**Urea-soluble insoluble proteome of human HEK293 cells expressing huntingtin exon 1 with short or expanded polyglutamine, with or without a GFP tag (1 to 187 of 375)**

HEK293 cells were transiently transfected with huntingtin exon 1 (Httex1) carrying a non-pathogenic 16-glutamine tract or a pathogenic 72-glutamine tract, with 72Q Httex1 fused to GFP, or with GFP alone. Forty-eight hours later the cells were fractionated by sequential extraction in non-ionic detergent and then Sarkosyl. The remaining pellet, which holds aggregated material such as polyglutamine inclusions, was solubilised in urea and analysed. Expanded polyglutamine drives Httex1 to aggregate into inclusions, which can trap other cellular proteins.

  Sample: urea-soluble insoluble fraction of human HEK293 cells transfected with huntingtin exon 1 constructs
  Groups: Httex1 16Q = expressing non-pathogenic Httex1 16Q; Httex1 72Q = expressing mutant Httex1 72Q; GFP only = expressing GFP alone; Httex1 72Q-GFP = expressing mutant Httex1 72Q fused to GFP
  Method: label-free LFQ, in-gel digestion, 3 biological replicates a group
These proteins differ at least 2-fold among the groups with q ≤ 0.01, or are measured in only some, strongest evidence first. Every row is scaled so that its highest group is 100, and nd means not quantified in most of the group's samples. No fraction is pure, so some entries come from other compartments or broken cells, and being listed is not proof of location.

| gene | description | Httex1 16Q | Httex1 72Q | GFP only | Httex1 72Q-GFP |
| --- | --- | --- | --- | --- | --- |
| UBQLN4 | Ubiquilin-4 | nd | 100 | <1 | 19 |
| CLINT1 | Clathrin interactor 1 | <1 | 100 | <1 | 59 |
| DNAJC7 | DnaJ homolog subfamily C member 7 | <1 | 100 | <1 | 44 |
| PICALM | Phosphatidylinositol-binding clathrin assembly protein | <1 | 100 | <1 | 34 |
| ST13/ST13P5/ST13P4 | Hsc70-interacting protein | 1 | 100 | <1 | 33 |
| RBM12 | RNA-binding protein 12 | nd | 100 | <1 | 10 |
| SGTA | Small glutamine-rich tetratricopeptide repeat-containing protein alpha | <1 | 100 | nd | 40 |
| MLF2 | Myeloid leukemia factor 2 | <1 | 100 | <1 | 30 |
| ZYX | Zyxin | nd | 100 | <1 | 47 |
| DNAJB6 | DnaJ homolog subfamily B member 6 | <1 | 100 | nd | 55 |
| LSM14A | Protein LSM14 homolog A | 3 | 100 | <1 | 48 |
| YTHDF1 | YTH domain-containing family protein 1 | <1 | 100 | 1 | 60 |
| RAD23B | UV excision repair protein RAD23 homolog B | <1 | 100 | <1 | 8 |
| IGF2R | Cation-independent mannose-6-phosphate receptor | 3 | 100 | <1 | 18 |
| DNAJA2 | DnaJ homolog subfamily A member 2 | 1 | 100 | 2 | 44 |
| TAGLN2 | Transgelin-2 | 3 | 100 | <1 | 59 |
| SEC31A | Protein transport protein Sec31A | <1 | 100 | <1 | 8 |
| MAGED1 | Melanoma-associated antigen D1 | nd | 100 | <1 | 64 |
| SEPTIN2 | Septin-2 | nd | 100 | <1 | 48 |
| YTHDF2 | YTH domain-containing family protein 2 | 5 | 100 | 2 | 63 |
| PEX19 | Peroxisomal biogenesis factor 19 | nd | 78 | <1 | 100 |
| YTHDF3 | YTH domain-containing family protein 3 | <1 | 100 | <1 | 32 |
| SH3GLB1 | Endophilin-B1 | 3 | 100 | 1 | 69 |
| SDCBP | Syntenin-1 | nd | 93 | 2 | 100 |
| ANKHD1 | Ankyrin repeat and KH domain-containing protein 1 | <1 | 100 | 1 | 43 |
| PRRC2B | Protein PRRC2B | <1 | 100 | <1 | 36 |
| EIF4E2 | Eukaryotic translation initiation factor 4E type 2 | 3 | 100 | 2 | 59 |
| TFRC | Transferrin receptor protein 1 | 2 | 100 | 1 | 32 |
| DNAJB1 | DnaJ homolog subfamily B member 1 | 1 | 100 | <1 | 66 |
| SEPTIN7 | Septin-7 | 2 | 100 | 2 | 30 |
| DBNL | Drebrin-like protein | 3 | 100 | 1 | 35 |
| UBXN1 | UBX domain-containing protein 1 | 5 | 33 | 4 | 100 |
| HGS | Hepatocyte growth factor-regulated tyrosine kinase substrate | <1 | 100 | nd | 33 |
| UBAP2 | Ubiquitin-associated protein 2 | 2 | 100 | 2 | 34 |
| ATXN2 | Ataxin-2 | 4 | 100 | 3 | 57 |
| EIF4ENIF1 | Eukaryotic translation initiation factor 4E transporter | 2 | 100 | 2 | 58 |
| BAG4 | BAG family molecular chaperone regulator 4 | nd | 100 | 2 | 47 |
| CHORDC1 | Cysteine and histidine-rich domain-containing protein 1 | 2 | 3 | 1 | 100 |
| DNAJA1 | DnaJ homolog subfamily A member 1 | 6 | 100 | 4 | 61 |
| PSMA4 | Proteasome subunit alpha type-4 | 3 | 30 | 7 | 100 |
| EDC3 | Enhancer of mRNA-decapping protein 3 | 8 | 100 | 2 | 40 |
| CELF1 | CUGBP Elav-like family member 1 | 3 | 100 | 2 | 35 |
| DDX6 | Probable ATP-dependent RNA helicase DDX6 | 7 | 100 | 5 | 51 |
| STUB1 | E3 ubiquitin-protein ligase CHIP | 6 | 100 | 9 | 22 |
| CARM1 | Histone-arginine methyltransferase CARM1 | <1 | 100 | 1 | 6 |
| SUMO2/SUMO4 | Small ubiquitin-related modifier 2 | 3 | 100 | 4 | 19 |
| PCBP1 | Poly(rC)-binding protein 1 | 7 | 100 | 6 | 54 |
| TIAL1 | Nucleolysin TIAR | 7 | 100 | 6 | 48 |
| EIF4G2 | Eukaryotic translation initiation factor 4 gamma 2 | 8 | 100 | 4 | 44 |
| CHMP2B | Charged multivesicular body protein 2b | 2 | 100 | nd | 41 |
| ANKRD17 | Ankyrin repeat domain-containing protein 17 | 2 | 100 | 3 | 49 |
| ENAH | Protein enabled homolog | nd | 100 | 2 | 54 |
| PSMD14 | 26S proteasome non-ATPase regulatory subunit 14 | 13 | 58 | 8 | 100 |
| ZNF503 | Zinc finger protein 503 | nd | 100 | 4 | 17 |
| ZC3H7A | Zinc finger CCCH domain-containing protein 7A | 5 | 100 | 5 | 17 |
| FUS | RNA-binding protein FUS | 9 | 100 | 8 | 56 |
| TIA1 | Cytotoxic granule associated RNA binding protein TIA1 | nd | 100 | 2 | 50 |
| PUM1 | Pumilio homolog 1 | 4 | 100 | 4 | 50 |
| SEC23A | Protein transport protein Sec23A | nd | 100 | 3 | 34 |
| RPS27A | Ubiquitin-ribosomal protein eS31 fusion protein | 11 | 100 | 10 | 64 |
| PSMB3 | Proteasome subunit beta type-3 | 7 | 95 | 21 | 100 |
| AURKA | Aurora kinase A | 3 | 38 | 6 | 100 |
| ANXA11 | Annexin A11 | nd | 100 | 3 | 53 |
| HSPA1B/HSPA1A | Heat shock 70 kDa protein 1B | 12 | 100 | 12 | 61 |
| PSMC2 | 26S proteasome regulatory subunit 7 | 11 | 84 | 7 | 100 |
| PPP6R3 | Serine/threonine-protein phosphatase 6 regulatory subunit 3 | nd | 100 | 6 | 8 |
| TCERG1 | Transcription elongation regulator 1 | 13 | 100 | 11 | 24 |
| TOM1 | Target of Myb1 membrane trafficking protein | nd | 100 | nd | 6 |
| AKAP8L | A-kinase anchor protein 8-like | 7 | 100 | 12 | 20 |
| SEPTIN11 | Septin-11 | nd | 100 | 4 | 22 |
| PSMC1 | 26S proteasome regulatory subunit 4 | 24 | 39 | 3 | 100 |
| SNAP29 | Synaptosomal-associated protein 29 | 5 | 100 | nd | 64 |
| DCP1A | mRNA-decapping enzyme 1A | 6 | 100 | nd | 35 |
| BPIFA1 | BPI fold-containing family A member 1 | nd | nd | 100 | 5 |
| UBAP2L | Ubiquitin-associated protein 2-like | 13 | 100 | 12 | 33 |
| HSPA2 | Heat shock-related 70 kDa protein 2 | 11 | 100 | 10 | 64 |
| PEF1 | Peflin | 5 | 100 | nd | 78 |
| DCXR | L-xylulose reductase | 16 | 67 | 10 | 100 |
| PSMC5 | 26S proteasome regulatory subunit 8 | 13 | 45 | 4 | 100 |
| STAU2 | Double-stranded RNA-binding protein Staufen homolog 2 | 16 | 97 | 10 | 100 |
| PYGL | Glycogen phosphorylase, liver form | 8 | 59 | 15 | 100 |
| PSMA2 | Proteasome subunit alpha type-2 | 9 | 40 | 10 | 100 |
| TOLLIP | Toll-interacting protein | nd | 100 | nd | 9 |
| TARDBP | TAR DNA-binding protein 43 | 11 | 100 | 16 | 48 |
| SNX18 | Sorting nexin-18 | nd | 100 | 6 | 19 |
| ASNS | Asparagine synthetase [glutamine-hydrolyzing] | 9 | 55 | 9 | 100 |
| INTS7 | Integrator complex subunit 7 | 10 | 51 | 8 | 100 |
| VTI1B | Vesicle transport through interaction with t-SNAREs homolog 1B | nd | 100 | 5 | 16 |
| CDK1 | Cyclin-dependent kinase 1 | 7 | 67 | 8 | 100 |
| PRRC2C | Protein PRRC2C | 17 | 100 | 12 | 71 |
| RAD23A | UV excision repair protein RAD23 homolog A | nd | 100 | nd | 5 |
| GIGYF2 | GRB10-interacting GYF protein 2 | 9 | 100 | 9 | 87 |
| ACBD3 | Golgi resident protein GCP60 | 5 | 100 | nd | 9 |
| HSPB1 | Heat shock protein beta-1 | 8 | 100 | 6 | 46 |
| PSMB1 | Proteasome subunit beta type-1 | 9 | 39 | 13 | 100 |
| NAP1L1 | Nucleosome assembly protein 1-like 1 | 22 | 100 | 9 | 14 |
| PFN1 | Profilin-1 | 7 | 100 | 5 | 44 |
| SUMO1 | Small ubiquitin-related modifier 1 | 21 | 100 | 13 | 26 |
| TAF15 | TATA-binding protein-associated factor 2N | 16 | 100 | 17 | 55 |
| POU2F1/POU2F3 | POU domain, class 2, transcription factor 1 | nd | 100 | nd | 9 |
| PSMC4 | 26S proteasome regulatory subunit 6B | 27 | 62 | 8 | 100 |
| EXOC4 | Exocyst complex component 4 | 5 | 14 | 9 | 100 |
| PRPF40A | Pre-mRNA-processing factor 40 homolog A | 16 | 100 | 15 | 42 |
| TPM4 | Tropomyosin alpha-4 chain | 64 | 100 | 14 | 36 |
| OBI1 | ORC ubiquitin ligase 1 | 10 | 100 | nd | 43 |
| PPID | Peptidyl-prolyl cis-trans isomerase D | 15 | 100 | 15 | 64 |
| CFAP36 | Cilia- and flagella-associated protein 36 | nd | 100 | nd | 11 |
| TTK | Dual specificity protein kinase TTK | nd | 87 | 8 | 100 |
| TSC22D2 | TSC22 domain family protein 2 | nd | 100 | nd | 8 |
| MBNL1 | Muscleblind-like protein 1 | 13 | 100 | nd | 29 |
| HAX1 | HCLS1-associated protein X-1 | nd | 100 | 12 | 45 |
| SNRPD1 | Small nuclear ribonucleoprotein Sm D1 | 10 | 100 | 71 | 85 |
| ESYT1 | Extended synaptotagmin-1 | 17 | 98 | 13 | 100 |
| TARS1 | Threonine--tRNA ligase 1, cytoplasmic | 9 | 52 | nd | 100 |
| SRM | Spermidine synthase | 18 | 100 | 13 | 69 |
| PSMA6 | Proteasome subunit alpha type-6 | 17 | 52 | 51 | 100 |
| RAD54L2 | Helicase ARIP4 | nd | 100 | nd | 9 |
| MSI1 | RNA-binding protein Musashi homolog 1 | 20 | 100 | 14 | 54 |
| ECD | Protein ecdysoneless homolog | nd | 100 | nd | 11 |
| MYL6 | Myosin light polypeptide 6 | 13 | 100 | 12 | 36 |
| RPLP2 | Large ribosomal subunit protein P2 | 41 | 7 | 100 | 57 |
| SRP54 | Signal recognition particle subunit SRP54 | 15 | 100 | 7 | 37 |
| NDUFB10 | NADH dehydrogenase [ubiquinone] 1 beta subcomplex subunit 10 | nd | 77 | 15 | 100 |
| PSMD2 | 26S proteasome non-ATPase regulatory subunit 2 | 23 | 60 | 18 | 100 |
| FUBP3 | Far upstream element-binding protein 3 | 25 | 100 | 22 | 44 |
| LSM12 | Protein LSM12 | 16 | 100 | 28 | 83 |
| PSMC3 | 26S proteasome regulatory subunit 6A | 43 | 57 | 13 | 100 |
| PRRC2A | Protein PRRC2A | 22 | 100 | 17 | 18 |
| PSMB6 | Proteasome subunit beta type-6 | 12 | 100 | 44 | 80 |
| PSMB5 | Proteasome subunit beta type-5 | 17 | 47 | 40 | 100 |
| QSER1 | Glutamine and serine-rich protein 1 | nd | 100 | nd | 15 |
| PEX5 | Peroxisomal targeting signal 1 receptor | nd | 100 | nd | 11 |
| GOLGA2 | Golgin subfamily A member 2 | 11 | 23 | 13 | 100 |
| PSMD1 | 26S proteasome non-ATPase regulatory subunit 1 | 34 | 58 | 11 | 100 |
| KPNA1 | Importin subunit alpha-5 | 11 | 100 | 10 | 23 |
| CNBP | CCHC-type zinc finger nucleic acid binding protein | 9 | 26 | 27 | 100 |
| EP300 | Histone acetyltransferase p300 | nd | 100 | nd | 16 |
| RBM4B | RNA-binding protein 4B | 23 | 100 | 26 | 58 |
| EYA3 | Protein phosphatase EYA3 | nd | 100 | nd | 13 |
| PSMA5 | Proteasome subunit alpha type-5 | 19 | 100 | 30 | 83 |
| ITCH | E3 ubiquitin-protein ligase Itchy homolog | 13 | 100 | 17 | 79 |
| DNAJB2 | DnaJ homolog subfamily B member 2 | nd | 100 | nd | 14 |
| UBE2N/UBE2NL | Ubiquitin-conjugating enzyme E2 N | 100 | 9 | 14 | nd |
| DCTN4 | Dynactin subunit 4 | 14 | 16 | nd | 100 |
| TBP/TBPL2 | TATA-box-binding protein | 17 | 100 | 22 | 36 |
| EWSR1 | RNA-binding protein EWS | 19 | 100 | 24 | 66 |
| TRMT112 | Multifunctional methyltransferase subunit TRM112-like protein | 14 | 50 | nd | 100 |
| AP1G1 | AP-1 complex subunit gamma-1 | nd | 22 | 13 | 100 |
| CSTF2T | Cleavage stimulation factor subunit 2 tau variant | 24 | 100 | 21 | 54 |
| TTF2 | Transcription termination factor 2 | 26 | 29 | 18 | 100 |
| SNAP47 | Synaptosomal-associated protein 47 | nd | 100 | 10 | 78 |
| PSMB2 | Proteasome subunit beta type-2 | 15 | 61 | 21 | 100 |
| BRCC3 | Lys-63-specific deubiquitinase BRCC36 | nd | 100 | 18 | 81 |
| PSMB7 | Proteasome subunit beta type-7 | 17 | 45 | 18 | 100 |
| PSMD6 | 26S proteasome non-ATPase regulatory subunit 6 | 18 | 94 | 10 | 100 |
| PAICS | Bifunctional phosphoribosylaminoimidazole carboxylase/phosphoribosylaminoimidazole succinocarboxamide synthetase | 19 | 45 | 24 | 100 |
| EDC4 | Enhancer of mRNA-decapping protein 4 | 32 | 100 | 19 | 21 |
| TMEM131 | Transmembrane protein 131 | nd | 100 | 13 | 61 |
| NFKBIB | NF-kappa-B inhibitor beta | nd | 100 | nd | 20 |
| TTC4 | Tetratricopeptide repeat protein 4 | nd | 100 | 20 | 33 |
| UBQLN2 | Ubiquilin-2 | nd | 100 | nd | 32 |
| CDK12 | Cyclin-dependent kinase 12 | 25 | 100 | 31 | 24 |
| ARPC4 | Actin-related protein 2/3 complex subunit 4 | 20 | 76 | 31 | 100 |
| SASS6 | Spindle assembly abnormal protein 6 homolog | nd | 26 | nd | 100 |
| DCAF7 | DDB1- and CUL4-associated factor 7 | 17 | 100 | 21 | 60 |
| SSBP1 | Single-stranded DNA-binding protein, mitochondrial | 14 | 100 | 29 | 69 |
| FKBP15 | FK506-binding protein 15 | nd | 100 | nd | 16 |
| DDX17 | Probable ATP-dependent RNA helicase DDX17 | 30 | 100 | 29 | 33 |
| KRT18 | Keratin, type I cytoskeletal 18 | 20 | 69 | 28 | 100 |
| LUZP1 | Leucine zipper protein 1 | 37 | 32 | 15 | 100 |
| BAG3 | BAG family molecular chaperone regulator 3 | nd | 100 | nd | 21 |
| JUN | Transcription factor Jun | nd | 100 | nd | 17 |
| AURKB | Aurora kinase B | 18 | 35 | 24 | 100 |
| RAB35 | Ras-related protein Rab-35 | 14 | 100 | 57 | 63 |
| RPA3 | Replication protein A 14 kDa subunit | 12 | 74 | 24 | 100 |
| IPO4 | Importin-4 | 33 | 100 | 20 | 45 |
| RACK1 | Small ribosomal subunit protein RACK1 | 23 | 51 | 34 | 100 |
| IPO5 | Importin-5 | 25 | 100 | 14 | 24 |
| NUP88 | Nuclear pore complex protein Nup88 | 28 | 100 | 19 | 73 |
| BMP2K | BMP-2-inducible protein kinase | nd | 100 | nd | 29 |
| NFYB | Nuclear transcription factor Y subunit beta | nd | 100 | nd | 13 |
| DDX51 | ATP-dependent RNA helicase DDX51 | 75 | 19 | 100 | 64 |
| HSPBP1 | Hsp70-binding protein 1 | 16 | 100 | 17 | 64 |
| PATL1 | Protein PAT1 homolog 1 | nd | 100 | nd | 15 |
| YAP1 | Transcriptional coactivator YAP1 | nd | 100 | nd | 28 |
| SETD2 | Histone-lysine N-methyltransferase SETD2 | 22 | 100 | 17 | 17 |
| HSPH1 | Heat shock protein 105 kDa | 34 | 51 | 21 | 100 |

Molecular chaperones and co-chaperones (DNAJB1, DNAJB6, DNAJA2, DNAJC7, ST13, SGTA) peak in the insoluble material from untagged 72Q cells, alongside the ubiquitin shuttle proteins UBQLN4 and RAD23B, the clathrin adaptors CLINT1 and PICALM, and YTHDF RNA-binding proteins. These proteins are near background in the 16Q and GFP-only samples and reach lower levels with the GFP-tagged 72Q construct, which fits sequestration into aggregates that depends on polyglutamine length. The urea fraction is a crude insoluble pellet rather than purified inclusions, and all constructs were overexpressed by transient transfection.